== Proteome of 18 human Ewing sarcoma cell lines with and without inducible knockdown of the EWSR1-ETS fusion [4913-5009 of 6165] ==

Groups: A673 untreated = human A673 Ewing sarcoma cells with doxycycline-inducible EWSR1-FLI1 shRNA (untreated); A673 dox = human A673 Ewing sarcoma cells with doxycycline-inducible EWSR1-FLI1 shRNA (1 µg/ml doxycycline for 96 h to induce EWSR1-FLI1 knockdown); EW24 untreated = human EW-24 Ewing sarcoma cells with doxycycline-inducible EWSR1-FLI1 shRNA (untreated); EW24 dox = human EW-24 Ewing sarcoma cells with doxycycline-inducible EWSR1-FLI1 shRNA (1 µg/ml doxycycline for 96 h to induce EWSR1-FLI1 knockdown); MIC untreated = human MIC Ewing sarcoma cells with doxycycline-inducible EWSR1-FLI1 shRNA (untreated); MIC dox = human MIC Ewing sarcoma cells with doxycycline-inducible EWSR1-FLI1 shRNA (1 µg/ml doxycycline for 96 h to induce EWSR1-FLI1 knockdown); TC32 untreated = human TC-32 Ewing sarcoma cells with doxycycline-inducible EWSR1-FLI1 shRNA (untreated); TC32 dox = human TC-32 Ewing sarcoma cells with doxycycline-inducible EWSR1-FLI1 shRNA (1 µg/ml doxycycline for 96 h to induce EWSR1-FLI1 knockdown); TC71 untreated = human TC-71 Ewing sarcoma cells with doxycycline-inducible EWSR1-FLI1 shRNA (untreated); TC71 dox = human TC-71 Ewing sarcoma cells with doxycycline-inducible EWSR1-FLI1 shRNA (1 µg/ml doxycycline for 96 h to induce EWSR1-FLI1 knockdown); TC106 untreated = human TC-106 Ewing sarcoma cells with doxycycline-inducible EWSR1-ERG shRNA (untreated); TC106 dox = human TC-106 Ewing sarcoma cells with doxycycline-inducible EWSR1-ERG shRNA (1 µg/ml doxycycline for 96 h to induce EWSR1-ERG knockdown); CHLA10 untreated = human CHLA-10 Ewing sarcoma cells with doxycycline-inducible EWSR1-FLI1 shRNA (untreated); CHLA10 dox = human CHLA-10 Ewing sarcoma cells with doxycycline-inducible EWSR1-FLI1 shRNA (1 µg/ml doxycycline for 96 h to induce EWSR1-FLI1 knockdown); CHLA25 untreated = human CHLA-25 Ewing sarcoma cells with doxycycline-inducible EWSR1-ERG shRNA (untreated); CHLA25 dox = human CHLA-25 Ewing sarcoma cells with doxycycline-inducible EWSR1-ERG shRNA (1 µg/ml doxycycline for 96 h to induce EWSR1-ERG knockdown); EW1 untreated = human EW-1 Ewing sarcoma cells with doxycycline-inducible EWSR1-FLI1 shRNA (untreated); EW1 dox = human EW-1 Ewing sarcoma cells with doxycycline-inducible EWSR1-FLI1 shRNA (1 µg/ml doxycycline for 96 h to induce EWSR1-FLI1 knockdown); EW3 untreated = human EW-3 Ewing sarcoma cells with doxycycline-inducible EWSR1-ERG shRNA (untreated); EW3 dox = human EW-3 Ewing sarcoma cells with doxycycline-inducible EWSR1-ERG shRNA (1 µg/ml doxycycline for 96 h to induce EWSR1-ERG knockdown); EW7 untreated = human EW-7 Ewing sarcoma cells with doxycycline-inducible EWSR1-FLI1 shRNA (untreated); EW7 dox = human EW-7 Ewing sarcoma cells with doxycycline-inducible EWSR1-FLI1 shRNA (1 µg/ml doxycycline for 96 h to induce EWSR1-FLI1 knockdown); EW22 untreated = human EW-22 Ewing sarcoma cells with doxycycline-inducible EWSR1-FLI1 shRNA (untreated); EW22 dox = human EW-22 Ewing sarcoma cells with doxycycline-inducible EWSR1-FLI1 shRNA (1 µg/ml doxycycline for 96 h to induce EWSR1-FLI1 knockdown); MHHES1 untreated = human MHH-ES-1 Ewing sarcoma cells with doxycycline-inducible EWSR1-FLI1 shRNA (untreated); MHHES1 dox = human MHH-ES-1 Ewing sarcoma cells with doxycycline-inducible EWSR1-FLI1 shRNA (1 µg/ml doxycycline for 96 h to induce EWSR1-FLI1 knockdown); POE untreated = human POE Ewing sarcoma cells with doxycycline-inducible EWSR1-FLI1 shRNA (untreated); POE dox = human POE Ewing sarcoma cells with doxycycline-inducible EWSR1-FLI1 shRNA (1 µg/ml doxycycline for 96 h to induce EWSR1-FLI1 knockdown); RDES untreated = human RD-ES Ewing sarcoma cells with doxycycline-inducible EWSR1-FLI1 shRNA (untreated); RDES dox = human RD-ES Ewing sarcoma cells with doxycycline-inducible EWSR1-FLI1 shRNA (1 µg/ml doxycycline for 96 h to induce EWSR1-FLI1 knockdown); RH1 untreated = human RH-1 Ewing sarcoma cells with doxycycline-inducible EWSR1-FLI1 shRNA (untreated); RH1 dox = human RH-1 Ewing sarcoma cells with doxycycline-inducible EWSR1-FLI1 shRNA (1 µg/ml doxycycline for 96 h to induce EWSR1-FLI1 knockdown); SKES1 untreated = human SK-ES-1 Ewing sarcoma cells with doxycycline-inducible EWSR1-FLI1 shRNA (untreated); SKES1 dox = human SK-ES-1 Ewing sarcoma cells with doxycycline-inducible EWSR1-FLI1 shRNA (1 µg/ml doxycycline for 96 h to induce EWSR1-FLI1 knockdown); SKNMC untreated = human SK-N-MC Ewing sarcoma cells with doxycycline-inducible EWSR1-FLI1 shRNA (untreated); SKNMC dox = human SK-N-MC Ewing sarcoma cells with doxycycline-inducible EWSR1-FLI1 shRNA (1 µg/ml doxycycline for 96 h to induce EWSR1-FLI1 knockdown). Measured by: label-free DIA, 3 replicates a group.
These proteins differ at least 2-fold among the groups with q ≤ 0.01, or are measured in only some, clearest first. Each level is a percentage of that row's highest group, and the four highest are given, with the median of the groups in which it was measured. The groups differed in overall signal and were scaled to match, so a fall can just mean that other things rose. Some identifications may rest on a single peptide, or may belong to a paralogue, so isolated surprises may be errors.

- YEATS4 YEATS domain-containing protein 4 [O95619]	RH1 untreated (100), RH1 dox (85), CHLA10 dox (67), MHHES1 untreated (63), median of 22 (51)
- METTL16 RNA N(6)-adenosine-methyltransferase METTL16 [Q86W50]	EW1 dox (100), EW1 untreated (91), SKNMC untreated (82), MHHES1 untreated (81), median of 36 (61)
- ADRM1 Proteasomal ubiquitin receptor ADRM1 [Q16186]	RH1 untreated (100), TC106 untreated (95), RDES dox (95), TC106 dox (90), median of 36 (67)
- SIRPB1 Signal-regulatory protein beta-1 [O00241]	EW3 untreated (100), CHLA25 untreated (85), A673 untreated (67), EW24 untreated (65), median of 14 (49)
- HDAC1 Histone deacetylase 1 [Q13547]	RH1 untreated (100), RH1 dox (95), EW24 untreated (74), EW24 dox (73), median of 36 (50)
- LYRM4 LYR motif-containing protein 4 [Q9HD34]	MHHES1 dox (100), MIC untreated (93), MIC dox (79), A673 dox (68), median of 34 (28)
- RPS15A Small ribosomal subunit protein uS8 [P62244]	TC71 untreated (100), EW1 untreated (90), TC32 untreated (89), SKES1 untreated (89), median of 36 (74)
- DDX19A ATP-dependent RNA helicase DDX19A [Q9NUU7]	RDES untreated (100), TC32 dox (93), MIC dox (90), TC32 untreated (89), median of 36 (56)
- IK Protein Red [Q13123]	EW1 untreated (100), RH1 dox (100), RDES untreated (92), A673 untreated (83), median of 36 (62)
- CSTF1 Cleavage stimulation factor subunit 1 [Q05048]	EW1 untreated (100), EW7 untreated (97), TC106 untreated (89), EW24 untreated (88), median of 36 (68)
- ARGLU1 Arginine and glutamate-rich protein 1 [Q9NWB6]	TC71 dox (100), TC32 dox (82), TC71 untreated (79), SKNMC dox (78), median of 30 (52)
- H3C15 Histone H3.2 [Q71DI3]	EW7 untreated (100), TC71 untreated (96), MIC untreated (91), TC32 dox (79), median of 36 (45)
- ELAVL1 ELAV-like protein 1 [Q15717]	CHLA10 dox (100), CHLA10 untreated (90), POE dox (87), EW7 untreated (86), median of 36 (72)
- ERBIN Erbin [Q96RT1]	EW1 dox (100), EW1 untreated (97), TC32 dox (87), EW7 dox (81), median of 34 (60)
- REEP3 Receptor expression-enhancing protein 3 [Q6NUK4]	EW7 dox (100), MHHES1 dox (91), EW7 untreated (89), RDES dox (69), median of 10 (47)
- MOB4 MOB-like protein phocein [Q9Y3A3]	TC106 untreated (100), MIC dox (98), MIC untreated (94), TC106 dox (94), median of 36 (64)
- ITGB6 Integrin beta-6 [P18564]	RDES dox (100), CHLA10 dox (98), EW24 dox (98), EW3 dox (93), median of 36 (66)
- CYBC1 Cytochrome b-245 chaperone 1 [Q9BQA9]	SKES1 dox (100), SKES1 untreated (84), EW22 dox (55), EW3 dox (49), median of 10 (36)
- FAM118A Protein FAM118A [Q9NWS6]	RH1 dox (100), RDES dox (98), RH1 untreated (93), MHHES1 dox (92), median of 24 (60)
- POTEJ POTE ankyrin domain family member J [P0CG39]	TC106 dox (100), TC106 untreated (79), CHLA25 untreated (57), EW1 untreated (53), median of 14 (22)
- LGALS3 Galectin-3 [P17931]	TC106 untreated (100), TC106 dox (98), A673 untreated (90), A673 dox (89), median of 16 (46)
- SPP2 Secreted phosphoprotein 24 [Q13103]	MIC untreated (100), MIC dox (92), EW3 dox (69), A673 dox (65), median of 24 (41)
- BIRC6 Dual E2 ubiquitin-conjugating enzyme/E3 ubiquitin-protein ligase BIRC6 [Q9NR09]	SKES1 untreated (100), SKES1 dox (98), RDES dox (94), SKNMC untreated (93), median of 36 (75)
- SLC25A4 ADP/ATP translocase 1 [P12235]	CHLA25 untreated (100), EW1 untreated (91), RDES untreated (91), SKES1 untreated (90), median of 36 (59)
- SRSF3 Serine/arginine-rich splicing factor 3 [P84103]	EW7 dox (100), MHHES1 dox (99), MIC untreated (99), MHHES1 untreated (98), median of 36 (72)
- RPL29 Large ribosomal subunit protein eL29 [P47914]	TC32 untreated (100), TC71 untreated (94), TC32 dox (82), TC71 dox (82), median of 36 (58)
- RPS4X Small ribosomal subunit protein eS4, X isoform [P62701]	TC32 untreated (100), SKNMC untreated (93), TC71 untreated (88), RDES untreated (86), median of 36 (70)
- GLRX Glutaredoxin-1 [P35754]	EW1 dox (100), TC106 dox (89), RDES dox (79), CHLA25 untreated (54), median of 26 (19)
- YTHDC2 3'-5' RNA helicase YTHDC2 [Q9H6S0]	POE dox (100), SKNMC untreated (92), POE untreated (90), SKNMC dox (87), median of 36 (52)
- NEK10 Serine/threonine-protein kinase Nek10 [Q6ZWH5]	CHLA10 dox (100), A673 dox (54), CHLA10 untreated (52), A673 untreated (46), median of 26 (28)
- NCAPH2 Condensin-2 complex subunit H2 [Q6IBW4]	MHHES1 untreated (100), EW1 untreated (51), MIC untreated (48), MIC dox (44), median of 16 (37)
- PM20D2 Xaa-Arg dipeptidase [Q8IYS1]	TC71 untreated (100), SKNMC dox (97), SKNMC untreated (93), EW1 untreated (88), median of 36 (55)
- RICTOR Rapamycin-insensitive companion of mTOR [Q6R327]	EW24 untreated (100), EW24 dox (80), EW1 untreated (72), EW1 dox (55), median of 28 (25)
- NUP35 Nucleoporin NUP35 [Q8NFH5]	EW1 untreated (100), TC71 dox (74), EW1 dox (73), TC71 untreated (71), median of 36 (50)
- SAFB Scaffold attachment factor B1 [Q15424]	CHLA10 untreated (100), CHLA10 dox (85), MIC untreated (75), RH1 dox (72), median of 36 (54)
- TPST1 Protein-tyrosine sulfotransferase 1 [O60507]	EW3 untreated (100), TC106 untreated (96), EW24 dox (88), EW24 untreated (83), median of 18 (69)
- WDR91 WD repeat-containing protein 91 [A4D1P6]	EW3 dox (100), EW22 dox (94), CHLA10 dox (89), EW7 dox (89), median of 18 (55)
- G6PC3 Glucose-6-phosphatase 3 [Q9BUM1]	TC106 dox (100), POE dox (80), EW22 dox (79), EW1 dox (76), median of 30 (46)
- AAK1 AP2-associated protein kinase 1 [Q2M2I8]	CHLA10 dox (100), A673 dox (100), EW24 dox (96), RH1 dox (85), median of 36 (55)
- LTBR Tumor necrosis factor receptor superfamily member 3 [P36941]	CHLA10 dox (100), SKES1 dox (83), EW22 dox (79), CHLA10 untreated (77), median of 34 (62)
- ANP32B Acidic leucine-rich nuclear phosphoprotein 32 family member B [Q92688]	POE dox (100), POE untreated (100), CHLA10 dox (90), EW22 dox (87), median of 36 (68)
- RPS25 Small ribosomal subunit protein eS25 [P62851]	TC71 untreated (100), TC32 untreated (95), RDES untreated (90), RH1 untreated (89), median of 36 (72)
- NAA25 N-alpha-acetyltransferase 25, NatB auxiliary subunit [Q14CX7]	EW24 dox (100), CHLA10 dox (98), POE untreated (92), CHLA10 untreated (91), median of 36 (65)
- EIF5A Eukaryotic translation initiation factor 5A-1 [P63241]	SKNMC untreated (100), MHHES1 untreated (100), MHHES1 dox (90), EW3 dox (89), median of 36 (67)
- ERCC1 DNA excision repair protein ERCC-1 [P07992]	EW1 untreated (100), EW1 dox (94), EW22 dox (59), SKNMC dox (57), median of 16 (48)
- ACTN2 Alpha-actinin-2 [P35609]	EW24 untreated (100), CHLA25 dox (97), CHLA25 untreated (78), A673 dox (76), median of 36 (26)
- HNRNPA0 Heterogeneous nuclear ribonucleoprotein A0 [Q13151]	CHLA10 dox (100), MIC untreated (82), EW22 dox (80), TC106 untreated (79), median of 36 (64)
- TBC1D22A TBC1 domain family member 22A [Q8WUA7]	EW22 untreated (100), CHLA25 dox (79), CHLA25 untreated (73), RDES untreated (64), median of 24 (44)
- RRBP1 Ribosome-binding protein 1 [Q9P2E9]	EW24 dox (100), A673 dox (98), CHLA10 dox (88), MHHES1 dox (85), median of 36 (49)
- PRKCD Protein kinase C delta type [Q05655]	SKES1 dox (100), SKES1 untreated (96), EW1 dox (94), EW22 dox (84), median of 32 (47)
- EML2 Echinoderm microtubule-associated protein-like 2 [O95834]	TC32 untreated (100), TC32 dox (97), EW7 dox (64), CHLA10 dox (35), median of 12 (23)
- EP300 Histone acetyltransferase p300 [Q09472]	A673 untreated (100), POE dox (94), POE untreated (90), RH1 untreated (89), median of 20 (58)
- MLH1 DNA mismatch repair protein Mlh1 [P40692]	RH1 dox (100), SKNMC dox (92), SKNMC untreated (86), TC32 untreated (83), median of 36 (49)
- RPS10 Small ribosomal subunit protein eS10 [P46783]	TC71 untreated (100), RH1 untreated (93), RDES untreated (86), EW7 untreated (85), median of 36 (71)
- RAD1 Cell cycle checkpoint protein RAD1 [O60671]	EW24 untreated (100), RH1 untreated (71), EW24 dox (69), SKNMC untreated (64), median of 18 (46)
- ATG5 Autophagy protein 5 [Q9H1Y0]	CHLA10 dox (100), A673 untreated (76), A673 dox (73), EW3 untreated (72), median of 34 (48)
- ACIN1 Apoptotic chromatin condensation inducer in the nucleus [Q9UKV3]	CHLA25 untreated (100), CHLA25 dox (92), EW22 dox (25), MHHES1 untreated (13), median of 36 (10)
- TSR3 18S rRNA aminocarboxypropyltransferase [Q9UJK0]	RDES untreated (100), TC32 untreated (97), RDES dox (83), SKNMC untreated (78), median of 10 (55)
- NIF3L1 NIF3-like protein 1 [Q9GZT8]	POE untreated (100), TC106 dox (96), SKES1 untreated (96), TC106 untreated (89), median of 36 (71)
- COBLL1 Cordon-bleu protein-like 1 [Q53SF7]	A673 dox (100), A673 untreated (95), EW24 untreated (94), EW24 dox (85), median of 10 (58)
- CPSF4 Cleavage and polyadenylation specificity factor subunit 4 [O95639]	MIC untreated (100), POE dox (93), MIC dox (93), TC71 dox (92), median of 34 (59)
- PLEKHA7 Pleckstrin homology domain-containing family A member 7 [Q6IQ23]	TC71 dox (100), TC71 untreated (99), TC32 dox (97), RDES dox (43), median of 10 (30)
- CIZ1 Cip1-interacting zinc finger protein [Q9ULV3]	A673 dox (100), TC32 dox (70), RDES untreated (53), SKNMC dox (51), median of 32 (17)
- SPCS2 Signal peptidase complex subunit 2 [Q15005]	TC71 untreated (100), TC106 untreated (96), TC71 dox (95), TC106 dox (86), median of 36 (67)
- MT-ND1 NADH-ubiquinone oxidoreductase chain 1 [P03886]	CHLA10 untreated (100), EW3 untreated (86), TC71 dox (81), EW3 dox (79), median of 16 (51)
- ACTG2 Actin, gamma-enteric smooth muscle [P63267]	RDES untreated (100), RDES dox (32), EW3 dox (24), EW3 untreated (4)
- OTUD6B Deubiquitinase OTUD6B [Q8N6M0]	CHLA25 dox (100), TC106 dox (95), EW22 dox (91), CHLA25 untreated (91), median of 36 (44)
- ZG16B Pancreatic adenocarcinoma up-regulated factor [Q96DA0]	TC106 dox (100), POE dox (95), TC106 untreated (60), SKNMC untreated (41), median of 8 (39)
- RNF40 E3 ubiquitin-protein ligase BRE1B [O75150]	EW3 dox (100), EW3 untreated (99), EW1 untreated (96), EW7 untreated (96), median of 36 (83)
- ECPAS Proteasome adapter and scaffold protein ECM29 [Q5VYK3]	POE untreated (100), POE dox (99), EW22 dox (93), EW22 untreated (90), median of 36 (62)
- COG6 Conserved oligomeric Golgi complex subunit 6 [Q9Y2V7]	CHLA10 dox (100), EW7 dox (97), RDES dox (97), EW3 dox (96), median of 36 (45)
- HDGFL2 Hepatoma-derived growth factor-related protein 2 [Q7Z4V5]	CHLA10 dox (100), POE dox (95), EW1 dox (87), A673 dox (85), median of 36 (68)
- NUP107 Nuclear pore complex protein Nup107 [P57740]	TC71 untreated (100), EW24 untreated (99), MHHES1 untreated (97), EW1 untreated (97), median of 36 (67)
- KALRN Kalirin [O60229]	TC106 untreated (100), TC106 dox (95), TC71 untreated (85), EW7 dox (80), median of 36 (64)
- ITFG1 T-cell immunomodulatory protein [Q8TB96]	EW22 dox (100), EW22 untreated (67), A673 dox (44), A673 untreated (24), median of 6 (24)
- TGM2 Protein-glutamine gamma-glutamyltransferase 2 [P21980]	EW1 untreated (100), EW1 dox (77), RDES dox (75), POE untreated (72), median of 10 (37)
- TRMT2B tRNA (uracil-5-)-methyltransferase homolog B [Q96GJ1]	A673 dox (100), MHHES1 dox (90), EW24 dox (84), RDES dox (84), median of 34 (58)
- HSPD1 60 kDa heat shock protein, mitochondrial [P10809]	TC106 dox (100), MHHES1 dox (91), CHLA10 untreated (86), RH1 untreated (85), median of 36 (67)
- ABLIM1 Actin-binding LIM protein 1 [O14639]	EW3 dox (100), EW3 untreated (88), CHLA10 dox (77), CHLA10 untreated (73), median of 26 (55)
- DOCK10 Dedicator of cytokinesis protein 10 [Q96BY6]	EW7 dox (100), MIC untreated (95), MIC dox (86), TC106 untreated (85), median of 36 (57)
- HSF1 Heat shock factor protein 1 [Q00613]	EW7 dox (100), EW7 untreated (82), TC106 dox (69), CHLA25 untreated (60), median of 28 (38)
- RECK Reversion-inducing cysteine-rich protein with Kazal motifs [O95980]	TC106 untreated (100), TC106 dox (92), A673 untreated (75), A673 dox (72), median of 8 (67)
- NDE1 Nuclear distribution protein nudE homolog 1 [Q9NXR1]	MHHES1 untreated (100), MHHES1 dox (61), CHLA10 untreated (44), TC32 dox (28), median of 12 (15)
- DPY19L3 Protein C-mannosyl-transferase DPY19L3 [Q6ZPD9]	RH1 dox (100), EW22 dox (93), RH1 untreated (90), EW22 untreated (80), median of 30 (47)
- MICOS10 MICOS complex subunit MIC10 [Q5TGZ0]	EW22 dox (100), SKES1 dox (90), CHLA10 untreated (83), CHLA10 dox (78), median of 24 (53)
- INPP1 Inositol polyphosphate 1-phosphatase [P49441]	RDES dox (100), RDES untreated (80), EW7 dox (8), EW7 untreated (6)
- CDC27 Cell division cycle protein 27 homolog [P30260]	TC106 untreated (100), SKES1 untreated (97), TC106 dox (96), TC71 untreated (77), median of 36 (47)
- RBMX2 RNA-binding motif protein, X-linked 2 [Q9Y388]	SKNMC dox (100), SKNMC untreated (98), EW1 untreated (92), MIC dox (90), median of 32 (69)
- KIF3B Kinesin-like protein KIF3B [O15066]	EW1 untreated (100), EW1 dox (55), EW7 dox (11), EW7 untreated (11), median of 8 (8)
- CTSL Procathepsin L [P07711]	TC32 untreated (100), SKNMC untreated (87), TC32 dox (82), SKNMC dox (55), median of 16 (37)
- MED1 Mediator of RNA polymerase II transcription subunit 1 [Q15648]	CHLA10 untreated (100), CHLA10 dox (87), RH1 dox (84), RH1 untreated (84), median of 32 (66)
- PARP1 Poly [ADP-ribose] polymerase 1 [P09874]	CHLA10 dox (100), CHLA10 untreated (86), MIC untreated (76), EW22 dox (74), median of 36 (51)
- CHCHD4 Mitochondrial intermembrane space import and assembly protein 40 [Q8N4Q1]	TC106 dox (100), TC106 untreated (50), POE dox (9), POE untreated (6)
- LGALSL Galectin-related protein [Q3ZCW2]	RH1 untreated (100), RH1 dox (100), MIC dox (66), MIC untreated (64), median of 14 (43)
- TMEM223 Transmembrane protein 223 [A0PJW6]	A673 untreated (100), A673 dox (68), TC71 untreated (65), RDES untreated (59), median of 8 (46)
- TBC1D5 TBC1 domain family member 5 [Q92609]	TC32 untreated (100), MIC untreated (88), CHLA25 dox (82), SKES1 untreated (76), median of 36 (52)
- METTL5 rRNA N(6)-adenosine-methyltransferase METTL5 [Q9NRN9]	A673 dox (100), SKNMC untreated (98), A673 untreated (93), SKNMC dox (93), median of 8 (88)